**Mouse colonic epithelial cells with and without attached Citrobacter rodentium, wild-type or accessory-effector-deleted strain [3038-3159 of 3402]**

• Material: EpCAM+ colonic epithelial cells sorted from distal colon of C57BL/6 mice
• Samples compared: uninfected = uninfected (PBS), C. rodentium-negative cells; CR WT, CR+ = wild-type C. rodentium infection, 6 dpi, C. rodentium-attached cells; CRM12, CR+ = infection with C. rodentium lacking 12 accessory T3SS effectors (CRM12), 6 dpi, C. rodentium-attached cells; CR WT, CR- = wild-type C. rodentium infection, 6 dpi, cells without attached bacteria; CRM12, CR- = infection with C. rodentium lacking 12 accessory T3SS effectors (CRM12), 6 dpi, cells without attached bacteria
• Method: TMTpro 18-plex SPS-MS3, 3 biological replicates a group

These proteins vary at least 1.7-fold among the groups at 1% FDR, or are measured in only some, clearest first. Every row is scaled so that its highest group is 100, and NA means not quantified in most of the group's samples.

| Gene | uninfected | CR WT, CR+ | CRM12, CR+ | CR WT, CR- | CRM12, CR- |
| --- | --- | --- | --- | --- | --- |
| Rap1gds1 | 100 | 58 | 49 | 68 | 70 |
| Hdac6 | 100 | 59 | 52 | 70 | 67 |
| Hars1 | 100 | 73 | 77 | 59 | 54 |
| Idh3a | 100 | 61 | 63 | 57 | 68 |
| Tasor | 55 | 74 | 75 | 100 | 84 |
| Cpne1 | 100 | 61 | 58 | 60 | 53 |
| Npm1 | 53 | 75 | 80 | 90 | 100 |
| Pacs1 | 100 | 58 | 67 | 50 | 52 |
| Sh3bgrl2 | 100 | 56 | 53 | 83 | 79 |
| Eci1 | 100 | 54 | 59 | 51 | 60 |
| Rrm1 | 50 | 100 | 85 | 79 | 65 |
| Marchf3 | 67 | 91 | 100 | 52 | 57 |
| Itga3 | 57 | 86 | 89 | 98 | 100 |
| Orc3 | 53 | 68 | 71 | 100 | 87 |
| Chmp3 | 85 | 56 | 72 | 93 | 100 |
| Fermt1 | 100 | 58 | 52 | 58 | 55 |
| Lpcat1 | 100 | 55 | 63 | 67 | 69 |
| Tln1 | 100 | 87 | 90 | 58 | 54 |
| Pak1ip1 | 51 | 59 | 68 | 100 | 98 |
| Acbd3 | 100 | 63 | 66 | 54 | 58 |
| Lipa | 100 | 64 | 72 | 55 | 65 |
| Cmc2 | 100 | 68 | 62 | 44 | 56 |
| Melk | 53 | 79 | 77 | 100 | 91 |
| Bcl2l13 | 100 | 61 | 67 | 53 | 65 |
| Fech | 100 | 59 | 66 | 54 | 69 |
| Zfp37 | 100 | 60 | 64 | 48 | 63 |
| Syne2 | 67 | 96 | 100 | 64 | 55 |
| Vps37b | 100 | 55 | 62 | 78 | 80 |
| Ndufa7 | 100 | 54 | 63 | 51 | 64 |
| Ptpn3 | 100 | 59 | 60 | 57 | 63 |
| Chmp1b2 | 51 | 46 | 63 | 100 | 80 |
| Tbc1d10a | 100 | 66 | 62 | 61 | 56 |
| Ppme1 | 100 | 73 | 70 | 58 | 56 |
| Ivns1abp | 100 | 58 | 53 | 72 | 71 |
| Camk2d | 100 | 73 | 54 | 64 | 60 |
| Slc30a4 | 56 | 90 | 100 | 76 | 80 |
| Zmiz1 | 100 | 59 | 50 | 64 | 64 |
| Ap3b1 | 100 | 58 | 55 | 58 | 56 |
| Prc1 | 56 | 55 | 63 | 100 | 88 |
| Tmem134 | 49 | 81 | 100 | 74 | 83 |
| Sgta | 100 | 60 | 53 | 96 | 92 |
| Zdhhc18 | 47 | 65 | 72 | 72 | 100 |
| Htra1 | 63 | 100 | 90 | 62 | 49 |
| Ptbp1 | 100 | 62 | 51 | 69 | 64 |
| Slc3a2 | 57 | 82 | 80 | 100 | 92 |
| Gsdmd | 100 | 57 | 43 | 70 | 66 |
| Casp8ap2 | 57 | 66 | 62 | 100 | 84 |
| Trim12a | 100 | 59 | 55 | 56 | 59 |
| Mpc1 | 100 | 60 | 67 | 56 | 63 |
| Cap1 | 100 | 65 | 65 | 56 | 55 |
| Cep250 | 64 | 52 | 63 | 100 | 89 |
| Prps1 | 100 | 58 | 51 | 84 | 81 |
| Rps6ka3 | 100 | 59 | 51 | 64 | 62 |
| Pafah1b1 | 100 | 57 | 58 | 62 | 60 |
| Map2k7 | 100 | 55 | 52 | 65 | 57 |
| Atf7ip | 57 | 99 | 100 | 93 | 79 |
| Twnk | 67 | 51 | 67 | 100 | 89 |
| Inpp5b | 100 | 55 | 56 | 69 | 71 |
| Lrp4 | 80 | 49 | 66 | 85 | 100 |
| Grhl2 | 81 | 55 | 64 | 100 | 75 |
| Exosc5 | 58 | 64 | 67 | 94 | 100 |
| Micos13 | 100 | 59 | 64 | 57 | 62 |
| Nadk2 | 100 | 58 | 72 | 65 | 69 |
| Dera | 99 | 57 | 59 | 100 | 91 |
| Abcg2 | 100 | 75 | 88 | 51 | 74 |
| Rassf3 | 100 | 45 | 50 | 48 | 53 |
| Lrrk2 | 57 | 93 | 87 | 100 | 87 |
| Bgn | 91 | 100 | 99 | 51 | 51 |
| Dbi | 100 | 50 | 47 | 60 | 69 |
| Tsr1 | 56 | 59 | 59 | 100 | 83 |
| Ikzf2 | 57 | 100 | 94 | 77 | 84 |
| Araf | 100 | 57 | 60 | 64 | 63 |
| Tc2n | 52 | 98 | 100 | 91 | 90 |
| Golm1 | 58 | 92 | 100 | 92 | 98 |
| Tpst2 | 52 | 89 | 77 | 96 | 100 |
| Coq2 | 52 | 55 | 64 | 100 | 100 |
| Pkn1 | 100 | 55 | 51 | 70 | 68 |
| Ccdc61 | 54 | 69 | 82 | 100 | 98 |
| Cacul1 | 100 | 48 | 52 | 73 | 70 |
| Eif6 | 57 | 64 | 63 | 100 | 95 |
| Elf2 | 66 | 64 | 47 | 100 | 78 |
| Cenpp | 55 | 65 | 71 | 100 | 92 |
| Ncoa5 | 57 | 95 | 90 | 100 | 94 |
| Sec24a | 100 | 70 | 51 | 60 | 60 |
| Lims1 | 100 | 58 | 62 | 58 | 57 |
| Endod1 | 100 | 75 | 81 | 53 | 65 |
| Hpx | 60 | 100 | 59 | 69 | 53 |
| Mecr | 100 | 56 | 65 | 58 | 67 |
| Mtmr11 | 100 | 47 | 46 | 43 | 52 |
| Smad4 | 46 | 76 | 64 | 100 | 85 |
| Ccdc120 | 100 | 68 | 56 | 54 | 56 |
| Brd8 | 50 | 69 | 63 | 100 | 76 |
| Apoh | 69 | 100 | 71 | 54 | 52 |
| Pcsk1n | 99 | 44 | 85 | 100 | 100 |
| Hao2 | 100 | 61 | 69 | 57 | 64 |
| Snx5 | 100 | 59 | 60 | 57 | 58 |
| Safb | 54 | 92 | 93 | 100 | 100 |
| Srp9 | 83 | 55 | 59 | 100 | 97 |
| Sap30 | 47 | 62 | 65 | 100 | 78 |
| Mapkapk3 | 100 | 55 | 53 | 67 | 76 |
| Ecm1 | 72 | 100 | 92 | 51 | 59 |
| Eml3 | 100 | 58 | 57 | 63 | 65 |
| Hibadh | 100 | 52 | 61 | 51 | 62 |
| Ccdc77 | 81 | 48 | 65 | 84 | 100 |
| Ing3 | 53 | 80 | 83 | 100 | 80 |
| Fa2h | 100 | 71 | 90 | 56 | 87 |
| H2-Aa | 78 | 56 | 45 | 100 | 53 |
| Pin4 | 54 | 64 | 59 | 96 | 100 |
| Zrsr2-ps1 | 100 | 61 | 63 | 51 | 64 |
| Fam177a1 | 54 | 100 | 88 | 71 | 71 |
| Bud13 | 52 | 90 | 88 | 100 | 97 |
| Nr1h4 | 57 | 100 | 80 | 93 | 82 |
| Fasn | 81 | 64 | 56 | 100 | 96 |
| Itpr1 | 54 | 54 | 64 | 100 | 79 |
| Plcb3 | 100 | 67 | 54 | 73 | 76 |
| Aldh5a1 | 100 | 56 | 68 | 60 | 66 |
| H2-Ab1 | 100 | 62 | 47 | 95 | 62 |
| Neu3 | 100 | 51 | 54 | 61 | 78 |
| Anxa13 | 100 | 63 | 78 | 55 | 67 |
| Tbc1d15 | 100 | 60 | 55 | 79 | 72 |
| Zbtb33 | 52 | 81 | 78 | 100 | 72 |
| Irak4 | 100 | 52 | 55 | 80 | 76 |